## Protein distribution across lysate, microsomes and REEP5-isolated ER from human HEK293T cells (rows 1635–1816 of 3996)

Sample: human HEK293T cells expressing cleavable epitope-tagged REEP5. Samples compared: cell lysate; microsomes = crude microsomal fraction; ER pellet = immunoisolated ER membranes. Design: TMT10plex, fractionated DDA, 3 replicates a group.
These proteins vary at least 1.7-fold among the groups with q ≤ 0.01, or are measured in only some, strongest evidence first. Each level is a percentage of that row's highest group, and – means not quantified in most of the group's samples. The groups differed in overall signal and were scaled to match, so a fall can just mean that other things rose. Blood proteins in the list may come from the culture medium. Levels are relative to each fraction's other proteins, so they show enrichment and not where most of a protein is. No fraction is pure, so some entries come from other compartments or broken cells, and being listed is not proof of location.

FGFR4 (Fibroblast growth factor receptor 4): cell lysate = 100, microsomes = 70, ER pellet = 31; MFN1 (Mitofusin-1): cell lysate = 25, microsomes = 24, ER pellet = 100; PABPC4 (Polyadenylate-binding protein 4): cell lysate = 25, microsomes = 100, ER pellet = 27; FAF1 (FAS-associated factor 1): cell lysate = 100, microsomes = 57, ER pellet = 34; IGSF8 (Immunoglobulin superfamily member 8): cell lysate = 28, microsomes = 69, ER pellet = 100; ARMC6 (Armadillo repeat-containing protein 6): cell lysate = 100, microsomes = 53, ER pellet = 22; NAA10 (N-alpha-acetyltransferase 10): cell lysate = 100, microsomes = 80, ER pellet = 31; RPL35 (Large ribosomal subunit protein uL29): cell lysate = 11, microsomes = 100, ER pellet = 20; ZRANB2 (Zinc finger Ran-binding domain-containing protein 2): cell lysate = 100, microsomes = 46, ER pellet = 33; ZNF511 (Zinc finger protein 511): cell lysate = 32, microsomes = 100, ER pellet = 61; RALA (Ras-related protein Ral-A): cell lysate = 20, microsomes = 51, ER pellet = 100; LUC7L3 (Luc7-like protein 3): cell lysate = 100, microsomes = 49, ER pellet = 27; ZC3HAV1L (Zinc finger CCCH-type antiviral protein 1-like): cell lysate = 27, microsomes = 40, ER pellet = 100; DARS1 (Aspartate--tRNA ligase, cytoplasmic): cell lysate = 61, microsomes = 100, ER pellet = 31; RAB23 (Ras-related protein Rab-23): cell lysate = 28, microsomes = 54, ER pellet = 100; PPP1CA (Serine/threonine-protein phosphatase PP1-alpha catalytic subunit): cell lysate = 98, microsomes = 100, ER pellet = 34; CYRIB (CYFIP-related Rac1 interactor B): cell lysate = 100, microsomes = 74, ER pellet = 34; DHRS4 (Dehydrogenase/reductase SDR family member 4): cell lysate = 27, microsomes = 58, ER pellet = 100.
RPL11 (Large ribosomal subunit protein uL5): cell lysate = 20, microsomes = 100, ER pellet = 15; TRAP1 (Heat shock protein 75 kDa, mitochondrial): cell lysate = 100, microsomes = 32, ER pellet = 28; PMM1 (Phosphomannomutase 1): cell lysate = 24, microsomes = 41, ER pellet = 100; BSG (Basigin): cell lysate = 16, microsomes = 46, ER pellet = 100; ALDH1A2 (Retinal dehydrogenase 2): cell lysate = 100, microsomes = 57, ER pellet = 30; HNRNPU (Heterogeneous nuclear ribonucleoprotein U): cell lysate = 48, microsomes = 100, ER pellet = 19; YBX3 (Y-box-binding protein 3): cell lysate = 19, microsomes = 100, ER pellet = 23; SNRPD3 (Small nuclear ribonucleoprotein Sm D3): cell lysate = 85, microsomes = 100, ER pellet = 32; CHAMP1 (Chromosome alignment-maintaining phosphoprotein 1): cell lysate = 100, microsomes = 67, ER pellet = 35; GOLGA2 (Golgin subfamily A member 2): cell lysate = 29, microsomes = 100, ER pellet = 81; TES (Testin): cell lysate = 100, microsomes = 74, ER pellet = 32; UTP23 (rRNA-processing protein UTP23 homolog): cell lysate = 28, microsomes = 100, ER pellet = 54; RTN4RL2 (Reticulon-4 receptor-like 2): cell lysate = 31, microsomes = 48, ER pellet = 100; EP300 (Histone acetyltransferase p300): cell lysate = 100, microsomes = 55, ER pellet = 32; GLRX5 (Glutaredoxin-related protein 5, mitochondrial): cell lysate = 100, microsomes = 68, ER pellet = 33; WDTC1 (WD and tetratricopeptide repeats protein 1): cell lysate = 29, microsomes = 34, ER pellet = 100; ATIC (Bifunctional purine biosynthesis protein ATIC): cell lysate = 100, microsomes = 82, ER pellet = 33; STAM (Signal transducing adapter molecule 1): cell lysate = 100, microsomes = 61, ER pellet = 30.
ABCC1 (Multidrug resistance-associated protein 1): cell lysate = 20, microsomes = 38, ER pellet = 100; ZNF888 (Zinc finger protein 888): cell lysate = 27, microsomes = 44, ER pellet = 100; ICE1 (Little elongation complex subunit 1): cell lysate = 31, microsomes = 80, ER pellet = 100; NCBP2 (Nuclear cap-binding protein subunit 2): cell lysate = 49, microsomes = 100, ER pellet = 26; ZNF195 (Zinc finger protein 195): cell lysate = 25, microsomes = 47, ER pellet = 100; CDK9 (Cyclin-dependent kinase 9): cell lysate = 100, microsomes = 70, ER pellet = 33; PRKD1 (Serine/threonine-protein kinase D1): cell lysate = 32, microsomes = 60, ER pellet = 100; NUP42 (Nucleoporin NUP42): cell lysate = 24, microsomes = 66, ER pellet = 100; EWSR1 (RNA-binding protein EWS): cell lysate = 100, microsomes = 63, ER pellet = 29; TTC19 (Tetratricopeptide repeat protein 19, mitochondrial): cell lysate = 100, microsomes = 46, ER pellet = 30; YIPF3 (Protein YIPF3): cell lysate = 27, microsomes = 31, ER pellet = 100; CYFIP1 (Cytoplasmic FMR1-interacting protein 1): cell lysate = 100, microsomes = 84, ER pellet = 34; NLE1 (Notchless protein homolog 1): cell lysate = 40, microsomes = 100, ER pellet = 19; GRAMD1C (Protein Aster-C): cell lysate = 25, microsomes = 54, ER pellet = 100; HINT2 (Adenosine 5'-monophosphoramidase HINT2): cell lysate = 100, microsomes = 24, ER pellet = 41; RPS24 (Small ribosomal subunit protein eS24): cell lysate = 23, microsomes = 100, ER pellet = 25; CCT5 (T-complex protein 1 subunit epsilon): cell lysate = 59, microsomes = 100, ER pellet = 32; SMC1B (Structural maintenance of chromosomes protein 1B): cell lysate = 100, microsomes = 58, ER pellet = 31.
MCM3 (DNA replication licensing factor MCM3): cell lysate = 100, microsomes = 62, ER pellet = 28; RPL37 (Large ribosomal subunit protein eL37): cell lysate = 22, microsomes = 100, ER pellet = 41; MRPS27 (Small ribosomal subunit protein mS27): cell lysate = 100, microsomes = 39, ER pellet = 28; ARFGEF2 (Brefeldin A-inhibited guanine nucleotide-exchange protein 2): cell lysate = 100, microsomes = 60, ER pellet = 32; SRI (Sorcin): cell lysate = 100, microsomes = 86, ER pellet = 35; CDK16 (Cyclin-dependent kinase 16): cell lysate = 100, microsomes = 71, ER pellet = 33; HIRIP3 (HIRA-interacting protein 3): cell lysate = 100, microsomes = 80, ER pellet = 34; MYO5A (Unconventional myosin-Va): cell lysate = 23, microsomes = 100, ER pellet = 51; ZNF616 (Zinc finger protein 616): cell lysate = 24, microsomes = 44, ER pellet = 100; HAUS5 (HAUS augmin-like complex subunit 5): cell lysate = 100, microsomes = 75, ER pellet = 35; VAMP2 (Vesicle-associated membrane protein 2): cell lysate = 25, microsomes = 80, ER pellet = 100; VANGL1 (Vang-like protein 1): cell lysate = 26, microsomes = 67, ER pellet = 100; FIG4 (Polyphosphoinositide phosphatase): cell lysate = 22, microsomes = 100, ER pellet = 46; RPS6 (Small ribosomal subunit protein eS6): cell lysate = 25, microsomes = 100, ER pellet = 22; PNPT1 (Polyribonucleotide nucleotidyltransferase 1, mitochondrial): cell lysate = 100, microsomes = 41, ER pellet = 28; NOPCHAP1 (NOP protein chaperone 1): cell lysate = 43, microsomes = 38, ER pellet = 100; DPF2 (Zinc finger protein ubi-d4): cell lysate = 35, microsomes = 36, ER pellet = 100; ZNF354A (Zinc finger protein 354A): cell lysate = 26, microsomes = 49, ER pellet = 100.
NEXN (Nexilin): cell lysate = 29, microsomes = 100, ER pellet = 30; PTPRF (Receptor-type tyrosine-protein phosphatase F): cell lysate = 34, microsomes = 55, ER pellet = 100; PTK2 (Focal adhesion kinase 1): cell lysate = 100, microsomes = 70, ER pellet = 34; IRGQ (Immunity-related GTPase family Q protein): cell lysate = 100, microsomes = 72, ER pellet = 34; WAPL (Wings apart-like protein homolog): cell lysate = 100, microsomes = 55, ER pellet = 32; NOL7 (U3 small nucleolar RNA-associated protein NOL7): cell lysate = 18, microsomes = 100, ER pellet = 34; PMPCB (Mitochondrial-processing peptidase subunit beta): cell lysate = 100, microsomes = 26, ER pellet = 33; NAPG (Gamma-soluble NSF attachment protein): cell lysate = 32, microsomes = 100, ER pellet = 86; IDH1 (Isocitrate dehydrogenase [NADP] cytoplasmic): cell lysate = 35, microsomes = 33, ER pellet = 100; CLK2 (Dual specificity protein kinase CLK2): cell lysate = 26, microsomes = 100, ER pellet = 55; TCEA1 (Transcription elongation factor A protein 1): cell lysate = 92, microsomes = 100, ER pellet = 35; FASTKD2 (FAST kinase domain-containing protein 2, mitochondrial): cell lysate = 100, microsomes = 26, ER pellet = 24; PAM16 (Mitochondrial import inner membrane translocase subunit TIM16): cell lysate = 55, microsomes = 28, ER pellet = 100; ADPRS (ADP-ribosylhydrolase ARH3): cell lysate = 47, microsomes = 28, ER pellet = 100; VAMP3 (Vesicle-associated membrane protein 3): cell lysate = 25, microsomes = 81, ER pellet = 100; SMAD3 (Mothers against decapentaplegic homolog 3): cell lysate = 100, microsomes = 87, ER pellet = 38; ZBTB11 (Zinc finger and BTB domain-containing protein 11): cell lysate = 28, microsomes = 100, ER pellet = 42; TIPIN (TIMELESS-interacting protein): cell lysate = 100, microsomes = 65, ER pellet = 29.
CMTM4 (CKLF-like MARVEL transmembrane domain-containing protein 4): cell lysate = 19, microsomes = 68, ER pellet = 100; EEF2 (Elongation factor 2): cell lysate = 100, microsomes = 71, ER pellet = 30; ELOB (Elongin-B): cell lysate = 100, microsomes = 72, ER pellet = 33; TBC1D31 (TBC1 domain family member 31): cell lysate = 38, microsomes = 100, ER pellet = 89; NTMT1 (N-terminal Xaa-Pro-Lys N-methyltransferase 1): cell lysate = 100, microsomes = 63, ER pellet = 30; TP53BP1 (TP53-binding protein 1): cell lysate = 100, microsomes = 45, ER pellet = 30; ABRAXAS2 (BRISC complex subunit Abraxas 2): cell lysate = 100, microsomes = 89, ER pellet = 34; IPO8 (Importin-8): cell lysate = 100, microsomes = 61, ER pellet = 33; CLCN6 (H(+)/Cl(-) exchange transporter 6): cell lysate = 32, microsomes = 72, ER pellet = 100; EGFR (Epidermal growth factor receptor): cell lysate = 26, microsomes = 55, ER pellet = 100; DSC2 (Desmocollin-2): cell lysate = 29, microsomes = 74, ER pellet = 100; POP1 (Ribonucleases P/MRP protein subunit POP1): cell lysate = 43, microsomes = 100, ER pellet = 28; ATG14 (Beclin 1-associated autophagy-related key regulator): cell lysate = 33, microsomes = 38, ER pellet = 100; TMEM63A (Mechanosensitive cation channel TMEM63A): cell lysate = 33, microsomes = 57, ER pellet = 100; SMYD4 (Protein-lysine N-methyltransferase SMYD4): cell lysate = 46, microsomes = 32, ER pellet = 100; HSD17B10 (3-hydroxyacyl-CoA dehydrogenase type-2): cell lysate = 100, microsomes = 31, ER pellet = 49; YBX1 (Y-box-binding protein 1): cell lysate = 18, microsomes = 100, ER pellet = 16; NCBP3 (Nuclear cap-binding protein subunit 3): cell lysate = 24, microsomes = 41, ER pellet = 100.
SESN2 (Sestrin-2): cell lysate = 100, microsomes = 51, ER pellet = 33; INA (Alpha-internexin): cell lysate = 26, microsomes = 100, ER pellet = 38; SAR1A (Small COPII coat GTPase SAR1A): cell lysate = 22, microsomes = 41, ER pellet = 100; CLASRP (CLK4-associating serine/arginine rich protein): cell lysate = 100, microsomes = 69, ER pellet = 29; ARFGAP1 (ADP-ribosylation factor GTPase-activating protein 1): cell lysate = 24, microsomes = 49, ER pellet = 100; TUFM (Elongation factor Tu, mitochondrial): cell lysate = 100, microsomes = 27, ER pellet = 35; NOL12 (Nucleolar protein 12): cell lysate = 26, microsomes = 100, ER pellet = 32; GTF2E1 (General transcription factor IIE subunit 1): cell lysate = 100, microsomes = 55, ER pellet = 33; PSMA4 (Proteasome subunit alpha type-4): cell lysate = 62, microsomes = 100, ER pellet = 33; MCAM (Cell surface glycoprotein MUC18): cell lysate = 22, microsomes = 54, ER pellet = 100; TTC17 (Tetratricopeptide repeat protein 17): cell lysate = 35, microsomes = 32, ER pellet = 100; NELFE (Negative elongation factor E): cell lysate = 100, microsomes = 65, ER pellet = 26; ARF5 (ADP-ribosylation factor 5): cell lysate = 32, microsomes = 45, ER pellet = 100; EXOC4 (Exocyst complex component 4): cell lysate = 100, microsomes = 84, ER pellet = 35; ZNF711 (Zinc finger protein 711): cell lysate = 34, microsomes = 100, ER pellet = 54; TRMT6 (tRNA (adenine(58)-N(1))-methyltransferase non-catalytic subunit TRM6): cell lysate = 98, microsomes = 100, ER pellet = 28; MYO5C (Unconventional myosin-Vc): cell lysate = 24, microsomes = 100, ER pellet = 60; CACYBP (Calcyclin-binding protein): cell lysate = 100, microsomes = 66, ER pellet = 34.
FGFR3 (Fibroblast growth factor receptor 3): cell lysate = 100, microsomes = 70, ER pellet = 33; RPL27 (Large ribosomal subunit protein eL27): cell lysate = 16, microsomes = 100, ER pellet = 16; CHEK1 (Serine/threonine-protein kinase Chk1): cell lysate = 100, microsomes = 56, ER pellet = 32; RADIL (Ras-associating and dilute domain-containing protein): cell lysate = 32, microsomes = 60, ER pellet = 100; MRPS28 (Small ribosomal subunit protein bS1m): cell lysate = 100, microsomes = 32, ER pellet = 26; RASSF7 (Ras association domain-containing protein 7): cell lysate = 36, microsomes = 34, ER pellet = 100; AAR2 (Protein AAR2 homolog): cell lysate = 100, microsomes = 100, ER pellet = 39; ARL14EP (ARL14 effector protein): cell lysate = 100, microsomes = 62, ER pellet = 37; ZC3H8 (Zinc finger CCCH domain-containing protein 8): cell lysate = 25, microsomes = 100, ER pellet = 26; EBNA1BP2 (Probable rRNA-processing protein EBP2): cell lysate = 23, microsomes = 100, ER pellet = 24; NOP16 (Nucleolar protein 16): cell lysate = 29, microsomes = 100, ER pellet = 25; MEGF8 (Multiple epidermal growth factor-like domains protein 8): cell lysate = 39, microsomes = 40, ER pellet = 100; SNX6 (Sorting nexin-6): cell lysate = 100, microsomes = 76, ER pellet = 35; TRMT61B (tRNA (adenine(58)-N(1))-methyltransferase, mitochondrial): cell lysate = 100, microsomes = 29, ER pellet = 34; POLR2M (DNA-directed RNA polymerase II subunit GRINL1A): cell lysate = 60, microsomes = 100, ER pellet = 36; CHAF1B (Chromatin assembly factor 1 subunit B): cell lysate = 100, microsomes = 81, ER pellet = 36; BCHE (Cholinesterase): cell lysate = 100, microsomes = 87, ER pellet = 19; BUB1B (Mitotic checkpoint serine/threonine-protein kinase BUB1 beta): cell lysate = 100, microsomes = 54, ER pellet = 34.
EDC4 (Enhancer of mRNA-decapping protein 4): cell lysate = 36, microsomes = 100, ER pellet = 38; CDR2L (Cerebellar degeneration-related protein 2-like): cell lysate = 37, microsomes = 34, ER pellet = 100; PEA15 (Astrocytic phosphoprotein PEA-15): cell lysate = 100, microsomes = 54, ER pellet = 27; ELAVL2 (ELAV-like protein 2): cell lysate = 43, microsomes = 100, ER pellet = 30; INTS12 (Integrator complex subunit 12): cell lysate = 60, microsomes = 100, ER pellet = 28; DBN1 (Drebrin): cell lysate = 26, microsomes = 100, ER pellet = 21; TTF2 (Transcription termination factor 2): cell lysate = 100, microsomes = 73, ER pellet = 36; HAUS7 (HAUS augmin-like complex subunit 7): cell lysate = 100, microsomes = 75, ER pellet = 33; MED13L (Mediator of RNA polymerase II transcription subunit 13-like): cell lysate = 79, microsomes = 100, ER pellet = 35; SRR (Serine racemase): cell lysate = 100, microsomes = 66, ER pellet = 31; SPTB (Spectrin beta chain, erythrocytic): cell lysate = 100, microsomes = 59, ER pellet = 34; MCM10 (Protein MCM10 homolog): cell lysate = 35, microsomes = 32, ER pellet = 100; PSMB4 (Proteasome subunit beta type-4): cell lysate = 53, microsomes = 100, ER pellet = 34; UBQLN1 (Ubiquilin-1): cell lysate = 37, microsomes = 40, ER pellet = 100; LSM8 (U6 snRNA-associated Sm-like protein LSm8): cell lysate = 98, microsomes = 100, ER pellet = 33; CERK (Ceramide kinase): cell lysate = 28, microsomes = 100, ER pellet = 52; RPS15A (Small ribosomal subunit protein uS8): cell lysate = 29, microsomes = 100, ER pellet = 26; WRAP53 (Telomerase Cajal body protein 1): cell lysate = 100, microsomes = 90, ER pellet = 36.
ILDR2 (Immunoglobulin-like domain-containing receptor 2): cell lysate = 32, microsomes = 49, ER pellet = 100; PTBP3 (Polypyrimidine tract-binding protein 3): cell lysate = 100, microsomes = 88, ER pellet = 25; LIMA1 (LIM domain and actin-binding protein 1): cell lysate = 23, microsomes = 100, ER pellet = 20; GNB1L (Guanine nucleotide-binding protein subunit beta-like protein 1): cell lysate = 36, microsomes = 35, ER pellet = 100; MAP3K1 (Mitogen-activated protein kinase kinase kinase 1): cell lysate = 29, microsomes = 56, ER pellet = 100; NEFL (Neurofilament light polypeptide): cell lysate = 28, microsomes = 100, ER pellet = 42; CCDC137 (Coiled-coil domain-containing protein 137): cell lysate = 23, microsomes = 100, ER pellet = 24; MAP3K2 (Mitogen-activated protein kinase kinase kinase 2): cell lysate = 100, microsomes = 62, ER pellet = 35; KLHDC4 (Kelch domain-containing protein 4): cell lysate = 100, microsomes = 73, ER pellet = 35; SPICE1 (Spindle and centriole-associated protein 1): cell lysate = 37, microsomes = 74, ER pellet = 100; RPS12 (Small ribosomal subunit protein eS12): cell lysate = 51, microsomes = 100, ER pellet = 25; CAV1 (Caveolin-1): cell lysate = 28, microsomes = 73, ER pellet = 100; ARHGAP29 (Rho GTPase-activating protein 29): cell lysate = 100, microsomes = 81, ER pellet = 38; NIFK (MKI67 FHA domain-interacting nucleolar phosphoprotein): cell lysate = 24, microsomes = 100, ER pellet = 27; SLC5A6 (Sodium-dependent multivitamin transporter): cell lysate = 28, microsomes = 53, ER pellet = 100; RPLP0 (Large ribosomal subunit protein uL10): cell lysate = 24, microsomes = 100, ER pellet = 40; CTDSPL (CTD small phosphatase-like protein): cell lysate = 26, microsomes = 43, ER pellet = 100; C8orf33 (UPF0488 protein C8orf33): cell lysate = 27, microsomes = 100, ER pellet = 26.
ASNS (Asparagine synthetase [glutamine-hydrolyzing]): cell lysate = 100, microsomes = 67, ER pellet = 32; KIF2C (Kinesin-like protein KIF2C): cell lysate = 100, microsomes = 57, ER pellet = 35.